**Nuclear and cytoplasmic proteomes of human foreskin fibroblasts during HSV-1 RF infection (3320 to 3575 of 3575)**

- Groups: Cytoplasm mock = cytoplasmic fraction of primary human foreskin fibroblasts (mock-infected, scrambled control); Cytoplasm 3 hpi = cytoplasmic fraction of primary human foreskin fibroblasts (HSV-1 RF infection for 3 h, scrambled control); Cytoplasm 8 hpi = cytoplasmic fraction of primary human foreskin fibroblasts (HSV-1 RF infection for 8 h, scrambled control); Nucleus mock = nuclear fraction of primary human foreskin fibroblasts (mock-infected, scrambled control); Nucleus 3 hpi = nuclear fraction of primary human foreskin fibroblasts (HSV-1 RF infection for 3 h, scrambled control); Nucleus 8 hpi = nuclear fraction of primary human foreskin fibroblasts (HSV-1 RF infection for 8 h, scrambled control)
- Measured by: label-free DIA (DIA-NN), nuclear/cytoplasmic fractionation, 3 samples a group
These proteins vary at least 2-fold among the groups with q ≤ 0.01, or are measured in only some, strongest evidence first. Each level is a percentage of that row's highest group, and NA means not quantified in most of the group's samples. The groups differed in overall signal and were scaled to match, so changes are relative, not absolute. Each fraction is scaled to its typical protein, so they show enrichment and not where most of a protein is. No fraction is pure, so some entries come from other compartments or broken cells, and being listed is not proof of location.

| gene | protein id | protein name | Cytoplasm mock | Cytoplasm 3 hpi | Cytoplasm 8 hpi | Nucleus mock | Nucleus 3 hpi | Nucleus 8 hpi |
| --- | --- | --- | --- | --- | --- | --- | --- | --- |
| DENND10 | Q8TCE6 | DENN domain-containing protein 10 | 79 | 100 | 98 | NA | NA | NA |
| IMP4 | Q96G21 | U3 small nucleolar ribonucleoprotein protein IMP4 | NA | NA | NA | 100 | 91 | 99 |
| TTC1 | Q99614 | Tetratricopeptide repeat protein 1 | 100 | 87 | 100 | NA | NA | NA |
| RABL6 | Q3YEC7 | Rab-like protein 6 | 83 | 100 | 95 | NA | NA | NA |
| AATF | Q9NY61 | Protein AATF | NA | NA | NA | 100 | 100 | 90 |
| PLCH1 | Q4KWH8 | 1-phosphatidylinositol 4,5-bisphosphate phosphodiesterase eta-1 | 85 | 94 | 100 | NA | NA | NA |
| IGFBP3 | P17936 | Insulin-like growth factor-binding protein 3 | 100 | 86 | NA | 52 | NA | NA |
| MAT2B | Q9NZL9 | Methionine adenosyltransferase 2 subunit beta | 87 | 100 | 87 | NA | NA | NA |
| PLIN2 | Q99541 | Perilipin-2 | 99 | 89 | 100 | NA | NA | NA |
| GFUS | Q13630 | GDP-L-fucose synthase | 100 | 100 | 88 | NA | NA | NA |
| APPL1 | Q9UKG1 | DCC-interacting protein 13-alpha | 100 | 85 | 91 | NA | NA | NA |
| MSRB3 | Q8IXL7 | Methionine-R-sulfoxide reductase B3 | 100 | 71 | 89 | NA | NA | NA |
| TASOR | Q9UK61 | Protein TASOR | NA | NA | NA | 93 | 100 | 89 |
| H1-1 | Q02539 | Histone H1.1 | NA | NA | NA | 84 | 92 | 100 |
| RMDN1 | Q96DB5 | Regulator of microtubule dynamics protein 1 | 96 | 100 | 89 | NA | NA | NA |
| DPP7 | Q9UHL4 | Dipeptidyl peptidase 2 | 94 | 89 | 100 | NA | NA | NA |
| AKT1 | P31749 | RAC-alpha serine/threonine-protein kinase | 90 | 100 | 95 | NA | NA | NA |
| FKBP7 | Q9Y680 | Peptidyl-prolyl cis-trans isomerase FKBP7 | 100 | 99 | 86 | NA | NA | NA |
| GRIPAP1 | Q4V328 | GRIP1-associated protein 1 | 84 | 100 | 93 | NA | NA | NA |
| NELFCD | Q8IXH7 | Negative elongation factor C/D | 86 | 100 | 97 | NA | NA | NA |
| CEBPZ | Q03701 | CCAAT/enhancer-binding protein zeta | NA | NA | NA | 93 | 92 | 100 |
| LXN | Q9BS40 | Latexin | 100 | 83 | 68 | NA | NA | NA |
| GALNT15 | Q8N3T1 | Polypeptide N-acetylgalactosaminyltransferase 15 | NA | NA | NA | 85 | 100 | 68 |
| MANF | P55145 | Mesencephalic astrocyte-derived neurotrophic factor | 89 | 100 | 98 | NA | NA | NA |
| CCDC127 | Q96BQ5 | Coiled-coil domain-containing protein 127 | NA | NA | NA | 73 | 80 | 100 |
| PDCD1LG2 | Q9BQ51 | Programmed cell death 1 ligand 2 | 100 | 98 | 87 | NA | NA | NA |
| ACSS2 | Q9NR19 | Acetyl-coenzyme A synthetase, cytoplasmic | 100 | 85 | 93 | NA | NA | NA |
| INA | Q16352 | Alpha-internexin | NA | NA | NA | 73 | 75 | 100 |
| ACAP2 | Q15057 | Arf-GAP with coiled-coil, ANK repeat and PH domain-containing protein 2 | 90 | 100 | 100 | NA | NA | NA |
| ATOX1 | O00244 | Copper transport protein ATOX1 | 74 | 100 | 92 | NA | NA | NA |
| EIF2B5 | Q13144 | Translation initiation factor eIF2B subunit epsilon | 91 | 90 | 100 | NA | NA | NA |
| TTC7A | Q9ULT0 | Tetratricopeptide repeat protein 7A | NA | NA | NA | 75 | 85 | 100 |
| ZNF22 | P17026 | Zinc finger protein 22 | NA | NA | NA | 91 | 100 | 67 |
| PTMS | P20962 | Parathymosin | 76 | 97 | 100 | NA | NA | NA |
| FHL3 | Q13643 | Four and a half LIM domains protein 3 | 91 | 93 | 100 | NA | NA | NA |
| ALDOC | P09972 | Fructose-bisphosphate aldolase C | 94 | 91 | 100 | NA | NA | NA |
| ZSWIM8 | A7E2V4 | Zinc finger SWIM domain-containing protein 8 | 85 | 100 | 86 | NA | NA | NA |
| AUH | Q13825 | Methylglutaconyl-CoA hydratase, mitochondrial | 75 | 91 | 100 | NA | NA | NA |
| EXOC2 | Q96KP1 | Exocyst complex component 2 | 92 | 94 | 100 | NA | NA | NA |
| IDH3G | P51553 | Isocitrate dehydrogenase [NAD] subunit gamma, mitochondrial | 97 | 81 | 100 | NA | NA | NA |
| MRPS26 | Q9BYN8 | Small ribosomal subunit protein mS26 | 100 | 87 | 98 | NA | NA | NA |
| TMEM209 | Q96SK2 | Transmembrane protein 209 | NA | NA | NA | 77 | 86 | 100 |
| CMBL | Q96DG6 | Carboxymethylenebutenolidase homolog | 100 | 88 | 97 | NA | NA | NA |
| MPC1 | Q9Y5U8 | Mitochondrial pyruvate carrier 1 | 72 | 90 | 100 | NA | NA | NA |
| UBAP1 | Q9NZ09 | Ubiquitin-associated protein 1 | 82 | 100 | 86 | NA | NA | NA |
| ENO2 | P09104 | Gamma-enolase | 92 | 100 | 92 | NA | NA | NA |
| TMSB4X | P62328 | Thymosin beta-4 | 76 | 100 | 77 | NA | NA | NA |
| TTC7B | Q86TV6 | Tetratricopeptide repeat protein 7B | NA | NA | NA | 91 | 92 | 100 |
| COG5 | Q9UP83 | Conserved oligomeric Golgi complex subunit 5 | 97 | 90 | 100 | NA | NA | NA |
| CARD19 | Q96LW7 | Caspase recruitment domain-containing protein 19 | NA | NA | NA | 77 | 87 | 100 |
| ARL2 | P36404 | ADP-ribosylation factor-like protein 2 | 100 | 94 | 92 | NA | NA | NA |
| UBE2R2 | Q712K3 | Ubiquitin-conjugating enzyme E2 R2 | 79 | 92 | 100 | NA | NA | NA |
| CCDC6 | Q16204 | Coiled-coil domain-containing protein 6 | 88 | 100 | 90 | NA | NA | NA |
| CD55 | P08174 | Complement decay-accelerating factor | NA | NA | NA | 75 | 100 | 94 |
| KDM2B | Q8NHM5 | Lysine-specific demethylase 2B | NA | NA | NA | 73 | 100 | NA |
| SYNGR1 | O43759 | Synaptogyrin-1 | 95 | 92 | 100 | NA | NA | NA |
| PLPBP | O94903 | Pyridoxal phosphate homeostasis protein | 98 | 87 | 100 | NA | NA | NA |
| PPOX | P50336 | Protoporphyrinogen oxidase | 78 | 76 | 100 | NA | NA | NA |
| SNRNP35 | Q16560 | U11/U12 small nuclear ribonucleoprotein 35 kDa protein | NA | NA | NA | 60 | 72 | 100 |
| ECI1 | P42126 | Enoyl-CoA delta isomerase 1, mitochondrial | 93 | 93 | 100 | NA | NA | NA |
| SAMD4B | Q5PRF9 | Protein Smaug homolog 2 | 93 | 95 | 100 | NA | NA | NA |
| MRPS11 | P82912 | Small ribosomal subunit protein uS11m | 96 | 90 | 100 | NA | NA | NA |
| GSR | P00390 | Glutathione reductase, mitochondrial | 94 | 100 | 99 | NA | NA | NA |
| ZBTB20 | Q9HC78 | Zinc finger and BTB domain-containing protein 20 | NA | NA | NA | 81 | 100 | 69 |
| GMPPB | Q9Y5P6 | Mannose-1-phosphate guanylyltransferase catalytic subunit beta | 93 | 95 | 100 | NA | NA | NA |
| ANKFY1 | Q9P2R3 | Rabankyrin-5 | 92 | 97 | 100 | NA | NA | NA |
| CCDC137 | Q6PK04 | Coiled-coil domain-containing protein 137 | NA | NA | NA | 78 | 100 | 79 |
| UCK2 | Q9BZX2 | Uridine-cytidine kinase 2 | 100 | 83 | 80 | NA | NA | NA |
| RRP36 | Q96EU6 | Ribosomal RNA processing protein 36 homolog | NA | NA | NA | 84 | 100 | 79 |
| CRK | P46108 | Adapter molecule crk | 95 | 100 | 96 | NA | NA | NA |
| RARS2 | Q5T160 | Probable arginine--tRNA ligase, mitochondrial | 89 | 81 | 100 | NA | NA | NA |
| GLE1 | Q53GS7 | mRNA export factor GLE1 | NA | NA | NA | 82 | 89 | 100 |
| TMEM263 | Q8WUH6 | Transmembrane protein 263 | 100 | 71 | 87 | NA | NA | NA |
| ARPP19 | P56211 | cAMP-regulated phosphoprotein 19 | 76 | 100 | 90 | NA | NA | NA |
| DTD1 | Q8TEA8 | D-aminoacyl-tRNA deacylase 1 | 94 | 96 | 100 | NA | NA | NA |
| POLR2F | P61218 | DNA-directed RNA polymerases I, II, and III subunit RPABC2 | NA | NA | NA | 100 | 88 | 80 |
| THOC5 | Q13769 | THO complex subunit 5 | NA | NA | NA | 79 | 100 | 86 |
| NENF | Q9UMX5 | Neudesin | 80 | 100 | 92 | NA | NA | NA |
| ZBTB2 | Q8N680 | Zinc finger and BTB domain-containing protein 2 | NA | NA | NA | 72 | 100 | 82 |
| ZBTB38 | Q8NAP3 | Zinc finger and BTB domain-containing protein 38 | NA | NA | NA | 100 | 100 | 82 |
| QPRT | Q15274 | Nicotinate-nucleotide pyrophosphorylase [carboxylating] | 97 | 95 | 100 | NA | NA | NA |
| DNPEP | Q9ULA0 | Aspartyl aminopeptidase | 95 | 93 | 100 | NA | NA | NA |
| TP53I3 | Q53FA7 | Quinone oxidoreductase PIG3 | 98 | 92 | 100 | NA | NA | NA |
| GDI1 | P31150 | Rab GDP dissociation inhibitor alpha | 95 | 95 | 100 | NA | NA | NA |
| GATD3 | P0DPI2 | Glutamine amidotransferase-like class 1 domain-containing protein 3, mitochondrial | 94 | 100 | 95 | NA | NA | NA |
| GFM1 | Q96RP9 | Elongation factor G, mitochondrial | 100 | 95 | 94 | NA | NA | NA |
| PFDN1 | O60925 | Prefoldin subunit 1 | 75 | 88 | 100 | NA | NA | NA |
| ARMT1 | Q9H993 | Damage-control phosphatase ARMT1 | 90 | 95 | 100 | NA | NA | NA |
| ERCC1 | P07992 | DNA excision repair protein ERCC-1 | 100 | 86 | 89 | 76 | NA | NA |
| RAB3GAP1 | Q15042 | Rab3 GTPase-activating protein catalytic subunit | 98 | 95 | 100 | NA | NA | NA |
| REXO4 | Q9GZR2 | RNA exonuclease 4 | NA | NA | NA | 100 | 98 | 92 |
| MYG1 | Q9HB07 | MYG1 exonuclease | 95 | 95 | 100 | NA | NA | NA |
| DENND4C | Q5VZ89 | DENN domain-containing protein 4C | 97 | 90 | 100 | NA | NA | NA |
| INCENP | Q9NQS7 | Inner centromere protein | NA | NA | NA | 83 | 95 | 100 |
| GLRX | P35754 | Glutaredoxin-1 | 93 | 100 | 69 | NA | NA | NA |
| MAK16 | Q9BXY0 | Protein MAK16 homolog | NA | NA | NA | 84 | 99 | 100 |
| ACOX3 | O15254 | Peroxisomal acyl-coenzyme A oxidase 3 | 93 | 95 | 100 | NA | NA | NA |
| NAE1 | Q13564 | NEDD8-activating enzyme E1 regulatory subunit | 100 | 95 | 94 | NA | NA | NA |
| TAF9B | Q9HBM6 | Transcription initiation factor TFIID subunit 9B | NA | NA | NA | 69 | 65 | 100 |
| CTCF | P49711 | Transcriptional repressor CTCF | NA | NA | NA | 81 | 82 | 100 |
| NSA2 | O95478 | Ribosome biogenesis protein NSA2 homolog | NA | NA | NA | 98 | 100 | 84 |
| PSAP | P07602 | Prosaposin | 81 | 100 | 89 | 72 | 78 | NA |
| RGS19 | P49795 | Regulator of G-protein signaling 19 | NA | NA | NA | 82 | 87 | 100 |
| ACOT1 | Q86TX2 | Acyl-coenzyme A thioesterase 1 | 92 | 83 | 100 | NA | NA | NA |
| VMA21 | Q3ZAQ7 | Vacuolar ATPase assembly integral membrane protein VMA21 | 98 | 100 | 89 | NA | NA | NA |
| SEPHS1 | P49903 | Selenide, water dikinase 1 | 100 | 91 | 95 | NA | NA | NA |
| UPF2 | Q9HAU5 | Regulator of nonsense transcripts 2 | 79 | 96 | 100 | NA | NA | NA |
| CTSL | P07711 | Procathepsin L | 100 | 84 | 88 | NA | NA | NA |
| YRDC | Q86U90 | Threonylcarbamoyl-AMP synthase | 80 | 92 | 100 | NA | NA | NA |
| CBX6 | O95503 | Chromobox protein homolog 6 | NA | NA | NA | 100 | 90 | NA |
| SPHK1 | Q9NYA1 | Sphingosine kinase 1 | 100 | 88 | 79 | NA | NA | NA |
| TBC1D9B | Q66K14 | TBC1 domain family member 9B | 95 | 98 | 100 | NA | 90 | NA |
| CLASP1 | Q7Z460 | CLIP-associating protein 1 | 68 | 71 | 74 | NA | 100 | NA |
| CCDC33 | Q8N5R6 | Coiled-coil domain-containing protein 33 | 76 | 94 | 100 | NA | NA | NA |
| BLOC1S2 | Q6QNY1 | Biogenesis of lysosome-related organelles complex 1 subunit 2 | 80 | 100 | 87 | NA | NA | NA |
| RGPD5 | Q99666 | RANBP2-like and GRIP domain-containing protein 5/6 | NA | NA | NA | 100 | 97 | 74 |
| KYAT3 | Q6YP21 | Kynurenine--oxoglutarate transaminase 3 | 100 | 98 | 94 | NA | NA | NA |
| MELTF | P08582 | Melanotransferrin | NA | NA | NA | 82 | 89 | 100 |
| CARHSP1 | Q9Y2V2 | Calcium-regulated heat-stable protein 1 | 100 | 95 | 99 | NA | NA | NA |
| SENP1 | Q9P0U3 | Sentrin-specific protease 1 | NA | NA | NA | 84 | 100 | 100 |
| NRM | Q8IXM6 | Nurim | NA | NA | NA | 82 | 88 | 100 |
| ZNF446 | Q9NWS9 | Zinc finger protein 446 | NA | NA | NA | 88 | 100 | 82 |
| GATAD1 | Q8WUU5 | GATA zinc finger domain-containing protein 1 | NA | NA | NA | 100 | 77 | 79 |
| UBE2Z | Q9H832 | Ubiquitin-conjugating enzyme E2 Z | 100 | 94 | 84 | NA | NA | NA |
| DCPS | Q96C86 | m7GpppX diphosphatase | 84 | 99 | 100 | NA | NA | NA |
| ALPL | P05186 | Alkaline phosphatase, tissue-nonspecific isozyme | NA | NA | NA | 83 | 96 | 100 |
| DNPH1 | O43598 | 5-hydroxymethyl-dUMP N-hydrolase | 95 | 100 | 98 | NA | NA | NA |
| ANP32A | P39687 | Acidic leucine-rich nuclear phosphoprotein 32 family member A | 78 | 100 | 89 | NA | NA | NA |
| COMP | P49747 | Cartilage oligomeric matrix protein | 100 | 95 | 92 | NA | NA | NA |
| CRTC1 | Q6UUV9 | CREB-regulated transcription coactivator 1 | 81 | 92 | 100 | NA | NA | NA |
| FBLIM1 | Q8WUP2 | Filamin-binding LIM protein 1 | 100 | 92 | 98 | NA | NA | 95 |
| PTGS1 | P23219 | Prostaglandin G/H synthase 1 | 96 | 99 | 100 | NA | NA | NA |
| ANAPC16 | Q96DE5 | Anaphase-promoting complex subunit 16 | NA | NA | NA | 84 | 100 | NA |
| HGH1 | Q9BTY7 | Protein HGH1 homolog | 99 | 100 | 95 | NA | NA | NA |
| RILPL1 | Q5EBL4 | RILP-like protein 1 | 83 | 100 | 87 | NA | NA | NA |
| FKBP5 | Q13451 | Peptidyl-prolyl cis-trans isomerase FKBP5 | 88 | 100 | 78 | NA | NA | NA |
| PAXX | Q9BUH6 | Protein PAXX | 84 | 100 | 92 | NA | NA | NA |
| MRPL38 | Q96DV4 | Large ribosomal subunit protein mL38 | 92 | 94 | 99 | 100 | NA | NA |
| CASP3 | P42574 | Caspase-3 | 77 | 100 | 87 | NA | NA | NA |
| PACSIN2 | Q9UNF0 | Protein kinase C and casein kinase substrate in neurons protein 2 | 100 | 98 | 94 | NA | NA | NA |
| MACROH2A2 | Q9P0M6 | Core histone macro-H2A.2 | NA | NA | NA | 84 | 90 | 100 |
| BDH2 | Q9BUT1 | Dehydrogenase/reductase SDR family member 6 | 84 | 86 | 100 | NA | NA | NA |
| NTM | Q9P121 | Neurotrimin | NA | NA | NA | 95 | 84 | 100 |
| ASMTL | O95671 | Probable bifunctional dTTP/UTP pyrophosphatase/methyltransferase protein | 98 | 91 | 100 | NA | NA | NA |
| ZNF668 | Q96K58 | Zinc finger protein 668 | NA | NA | NA | 100 | 95 | 81 |
| GALT | P07902 | Galactose-1-phosphate uridylyltransferase | 100 | 86 | 85 | NA | NA | NA |
| SPATA20 | Q8TB22 | Spermatogenesis-associated protein 20 | 99 | 87 | 100 | NA | NA | NA |
| UCHL3 | P15374 | Ubiquitin carboxyl-terminal hydrolase isozyme L3 | 100 | 83 | 97 | NA | NA | NA |
| SNX27 | Q96L92 | Sorting nexin-27 | 100 | 96 | 96 | NA | NA | NA |
| PPME1 | Q9Y570 | Protein phosphatase methylesterase 1 | 100 | 97 | 95 | NA | NA | NA |
| CTDSPL2 | Q05D32 | CTD small phosphatase-like protein 2 | NA | NA | NA | 97 | 98 | 100 |
| FUNDC2 | Q9BWH2 | FUN14 domain-containing protein 2 | 83 | 86 | 100 | NA | NA | NA |
| NSMCE4A | Q9NXX6 | Non-structural maintenance of chromosomes element 4 homolog A | NA | NA | NA | 84 | 93 | 100 |
| LZIC | Q8WZA0 | Protein LZIC | 84 | 100 | 86 | NA | NA | NA |
| TOMM34 | Q15785 | Mitochondrial import receptor subunit TOM34 | 100 | 97 | 97 | NA | NA | NA |
| NUBPL | Q8TB37 | Iron-sulfur cluster transfer protein NUBPL | 92 | 100 | 86 | NA | NA | NA |
| LYPLAL1 | Q5VWZ2 | Lysophospholipase-like protein 1 | 85 | 94 | 100 | NA | NA | NA |
| PMM2 | O15305 | Phosphomannomutase 2 | 89 | 100 | 82 | NA | NA | NA |
| VPS26B | Q4G0F5 | Vacuolar protein sorting-associated protein 26B | 100 | 98 | 92 | NA | NA | NA |
| TAF6 | P49848 | Transcription initiation factor TFIID subunit 6 | NA | NA | NA | 92 | 100 | 88 |
| ETV6 | P41212 | Transcription factor ETV6 | NA | NA | NA | 80 | 100 | NA |
| UFC1 | Q9Y3C8 | Ubiquitin-fold modifier-conjugating enzyme 1 | 100 | 87 | 96 | NA | NA | NA |
| UBE2D3 | P61077 | Ubiquitin-conjugating enzyme E2 D3 | 86 | 93 | 100 | NA | NA | NA |
| ODF2 | Q5BJF6 | Outer dense fiber protein 2 | NA | NA | NA | 99 | 100 | 90 |
| CDC42EP4 | Q9H3Q1 | Cdc42 effector protein 4 | 95 | 100 | 87 | NA | NA | NA |
| PGP | A6NDG6 | Glycerol-3-phosphate phosphatase | 94 | 87 | 100 | NA | NA | NA |
| ACY1 | Q03154 | Aminoacylase-1 | 97 | 87 | 100 | NA | NA | NA |
| MTMR6 | Q9Y217 | Phosphatidylinositol-3,5-bisphosphate 3-phosphatase MTMR6 | 100 | 85 | 95 | NA | NA | NA |
| THOC7 | Q6I9Y2 | THO complex subunit 7 | NA | NA | NA | 98 | 100 | 89 |
| PLAU | P00749 | Urokinase-type plasminogen activator | NA | NA | NA | 100 | 97 | 84 |
| ADPRS | Q9NX46 | ADP-ribosylhydrolase ARH3 | 92 | 100 | 87 | NA | NA | NA |
| PSPH | P78330 | Phosphoserine phosphatase | 90 | 88 | 100 | NA | NA | NA |
| GPAA1 | O43292 | GPI-anchor transamidase component GPAA1 | 93 | 100 | 93 | NA | NA | NA |
| PHIP | Q8WWQ0 | PH-interacting protein | NA | NA | NA | 88 | 100 | 97 |
| IRGQ | Q8WZA9 | Immunity-related GTPase family Q protein | 89 | 94 | 100 | NA | NA | NA |
| TBCA | O75347 | Tubulin-specific chaperone A | 90 | 99 | 100 | NA | NA | NA |
| FHOD1 | Q9Y613 | FH1/FH2 domain-containing protein 1 | 100 | 97 | 97 | NA | NA | NA |
| TACC1 | O75410 | Transforming acidic coiled-coil-containing protein 1 | 89 | 99 | 100 | NA | NA | NA |
| NEFM | P07197 | Neurofilament medium polypeptide | NA | NA | NA | 89 | 100 | 94 |
| ISYNA1 | Q9NPH2 | Inositol-3-phosphate synthase 1 | 100 | 89 | 95 | NA | NA | NA |
| NAA15 | Q9BXJ9 | N-alpha-acetyltransferase 15, NatA auxiliary subunit | 97 | 94 | 100 | NA | NA | NA |
| HMGCL | P35914 | Hydroxymethylglutaryl-CoA lyase, mitochondrial | 94 | 89 | 100 | NA | NA | NA |
| NFKB2 | Q00653 | Nuclear factor NF-kappa-B p100 subunit | 91 | 92 | 100 | NA | NA | NA |
| FCF1 | Q9Y324 | rRNA-processing protein FCF1 homolog | NA | NA | NA | 100 | 86 | 89 |
| GALE | Q14376 | UDP-glucose 4-epimerase | 100 | 95 | 100 | NA | NA | NA |
| ZNF512 | Q96ME7 | Zinc finger protein 512 | NA | NA | NA | 91 | 95 | 100 |
| NOL8 | Q76FK4 | Nucleolar protein 8 | NA | NA | NA | 100 | 88 | 85 |
| TTC39C | Q8N584 | Tetratricopeptide repeat protein 39C | 100 | 89 | 98 | NA | NA | NA |
| MYO19 | Q96H55 | Unconventional myosin-XIX | NA | NA | NA | 94 | 100 | 95 |
| ITSN1 | Q15811 | Intersectin-1 | 89 | 100 | 89 | 99 | NA | 85 |
| PCNT | O95613 | Pericentrin | NA | NA | NA | 94 | 100 | 89 |
| YTHDC1 | Q96MU7 | YTH domain-containing protein 1 | NA | NA | NA | 94 | 99 | 100 |
| CCDC59 | Q9P031 | Thyroid transcription factor 1-associated protein 26 | NA | NA | NA | 94 | 100 | 86 |
| ZNF346 | Q9UL40 | Zinc finger protein 346 | NA | NA | NA | 90 | 100 | 94 |
| TRAPPC6B | Q86SZ2 | Trafficking protein particle complex subunit 6B | 100 | 88 | 99 | NA | NA | NA |
| RBM34 | P42696 | RNA-binding protein 34 | NA | NA | NA | 100 | 91 | 87 |
| NUTF2 | P61970 | Nuclear transport factor 2 | 100 | 90 | 98 | NA | NA | NA |
| USE1 | Q9NZ43 | Vesicle transport protein USE1 | 93 | 100 | 88 | NA | NA | NA |
| MRI1 | Q9BV20 | Methylthioribose-1-phosphate isomerase | 88 | 97 | 100 | NA | NA | NA |
| TSC2 | P49815 | Tuberin | 100 | 86 | 88 | NA | 90 | NA |
| UTP11 | Q9Y3A2 | Probable U3 small nucleolar RNA-associated protein 11 | NA | NA | NA | 97 | 87 | 100 |
| ZBTB45 | Q96K62 | Zinc finger and BTB domain-containing protein 45 | NA | NA | NA | 97 | 90 | 100 |
| TBC1D23 | Q9NUY8 | TBC1 domain family member 23 | 96 | 100 | 98 | NA | NA | NA |
| PPCS | Q9HAB8 | Phosphopantothenate--cysteine ligase | 91 | 97 | 100 | NA | NA | NA |
| ARPIN | Q7Z6K5 | Arpin | 96 | 89 | 100 | NA | NA | NA |
| ENOPH1 | Q9UHY7 | Enolase-phosphatase E1 | 92 | 100 | 95 | NA | NA | NA |
| ACOT13 | Q9NPJ3 | Acyl-coenzyme A thioesterase 13 | 91 | 91 | 100 | NA | NA | NA |
| SPRYD4 | Q8WW59 | SPRY domain-containing protein 4 | 92 | 100 | 98 | NA | NA | NA |
| IMPA1 | P29218 | Inositol monophosphatase 1 | 90 | 99 | 100 | NA | NA | NA |
| DHX33 | Q9H6R0 | ATP-dependent RNA helicase DHX33 | NA | NA | NA | 95 | 100 | 91 |
| NUDT2 | P50583 | Bis(5'-nucleosyl)-tetraphosphatase [asymmetrical] | 91 | 100 | 91 | NA | NA | NA |
| NOL7 | Q9UMY1 | U3 small nucleolar RNA-associated protein NOL7 | NA | NA | NA | 92 | 100 | 94 |
| ALDH1L1/ALDH1L2 | O75891 | Cytosolic 10-formyltetrahydrofolate dehydrogenase | 100 | 98 | 98 | NA | NA | NA |
| EML2 | O95834 | Echinoderm microtubule-associated protein-like 2 | 92 | 100 | 94 | NA | NA | NA |
| L3HYPDH | Q96EM0 | Trans-3-hydroxy-L-proline dehydratase | 90 | 93 | 100 | NA | NA | NA |
| INPPL1 | O15357 | Phosphatidylinositol 3,4,5-trisphosphate 5-phosphatase 2 | 97 | 90 | 99 | 100 | NA | NA |
| NAGA | P17050 | Alpha-N-acetylgalactosaminidase | 96 | 91 | 100 | NA | NA | NA |
| VPS25 | Q9BRG1 | Vacuolar protein-sorting-associated protein 25 | 100 | 100 | 91 | NA | NA | NA |
| RREB1 | Q92766 | Ras-responsive element-binding protein 1 | NA | NA | NA | 95 | 100 | 94 |
| WDR75 | Q8IWA0 | WD repeat-containing protein 75 | NA | NA | NA | 95 | 100 | 91 |
| PSMD9 | O00233 | 26S proteasome non-ATPase regulatory subunit 9 | 92 | 100 | 100 | NA | NA | NA |
| NIT1 | Q86X76 | Deaminated glutathione amidase | 98 | 92 | 100 | NA | NA | NA |
| TRIM27 | P14373 | Zinc finger protein RFP | NA | NA | NA | 100 | 96 | 93 |
| MMUT | P22033 | Methylmalonyl-CoA mutase, mitochondrial | 94 | 95 | 100 | NA | NA | NA |
| CZIB | Q9NWV4 | CXXC motif containing zinc binding protein | 95 | 100 | 94 | NA | NA | NA |
| OGA | O60502 | Protein O-GlcNAcase | 99 | 99 | 100 | NA | NA | NA |
| ALAD | P13716 | Delta-aminolevulinic acid dehydratase | 100 | 99 | 94 | NA | NA | NA |
| GLTP | Q9NZD2 | Glycolipid transfer protein | 94 | 100 | 96 | NA | NA | NA |
| ILKAP | Q9H0C8 | Integrin-linked kinase-associated serine/threonine phosphatase 2C | 97 | 93 | 100 | NA | NA | NA |
| FAM98B | Q52LJ0 | Protein FAM98B | 96 | 94 | 100 | NA | NA | NA |
| AMPD2 | Q01433 | AMP deaminase 2 | 92 | 99 | 100 | NA | NA | NA |
| TMEM230 | Q96A57 | Transmembrane protein 230 | 100 | 96 | 94 | NA | NA | NA |
| TAF5 | Q15542 | Transcription initiation factor TFIID subunit 5 | NA | NA | NA | 100 | 93 | 100 |
| DHRS4 | Q9BTZ2 | Dehydrogenase/reductase SDR family member 4 | 97 | 93 | 100 | NA | NA | NA |
| EML4 | Q9HC35 | Echinoderm microtubule-associated protein-like 4 | 94 | 100 | 100 | NA | NA | NA |
| TXNDC17 | Q9BRA2 | Thioredoxin domain-containing protein 17 | 93 | 95 | 100 | NA | NA | NA |
| SORD | Q00796 | Sorbitol dehydrogenase | 96 | 100 | 94 | NA | NA | NA |
| MEMO1 | Q9Y316 | Protein MEMO1 | 100 | 94 | 98 | NA | NA | NA |
| NKRF | O15226 | NF-kappa-B-repressing factor | NA | NA | NA | 98 | 100 | 99 |
| C11orf68 | Q9H3H3 | UPF0696 protein C11orf68 | 97 | 100 | 94 | NA | NA | NA |
| ADH1B | P00325 | All-trans-retinol dehydrogenase [NAD(+)] ADH1B | 97 | 100 | 100 | NA | NA | NA |
| CDCA8 | Q53HL2 | Borealin | NA | NA | NA | 97 | 95 | 100 |
| GSDMD | P57764 | Gasdermin-D | 95 | 100 | 99 | NA | NA | NA |
| GSTT1 | P30711 | Glutathione S-transferase theta-1 | 94 | 100 | 95 | NA | NA | NA |
| ISOC1 | Q96CN7 | Isochorismatase domain-containing protein 1 | 100 | 96 | 94 | NA | NA | NA |
| USP4 | Q13107 | Ubiquitin carboxyl-terminal hydrolase 4 | 100 | 96 | 95 | NA | NA | NA |
| BCAR1 | P56945 | Breast cancer anti-estrogen resistance protein 1 | 95 | 94 | 100 | NA | NA | NA |
| IAH1 | Q2TAA2 | Isoamyl acetate-hydrolyzing esterase 1 homolog | 95 | 100 | 98 | NA | NA | NA |
| DUSP3 | P51452 | Dual specificity protein phosphatase 3 | 97 | 96 | 100 | NA | NA | NA |
| RBMXL1 | Q96E39 | RNA binding motif protein, X-linked-like-1 | NA | NA | NA | 100 | 97 | 95 |
| CYB5R2 | Q6BCY4 | NADH-cytochrome b5 reductase 2 | 96 | 96 | 100 | NA | NA | NA |
| NIT2 | Q9NQR4 | Omega-amidase NIT2 | 96 | 98 | 100 | NA | NA | NA |
| ARFGAP3 | Q9NP61 | ADP-ribosylation factor GTPase-activating protein 3 | 100 | 96 | 100 | NA | NA | NA |
| UBE2O | Q9C0C9 | (E3-independent) E2 ubiquitin-conjugating enzyme | 99 | 97 | 100 | NA | NA | NA |
| HDAC5 | Q9UQL6 | Histone deacetylase 5 | 100 | 97 | NA | NA | NA | NA |
| SNAI1 | O95863 | Zinc finger protein SNAI1 | NA | NA | NA | NA | NA | 100 |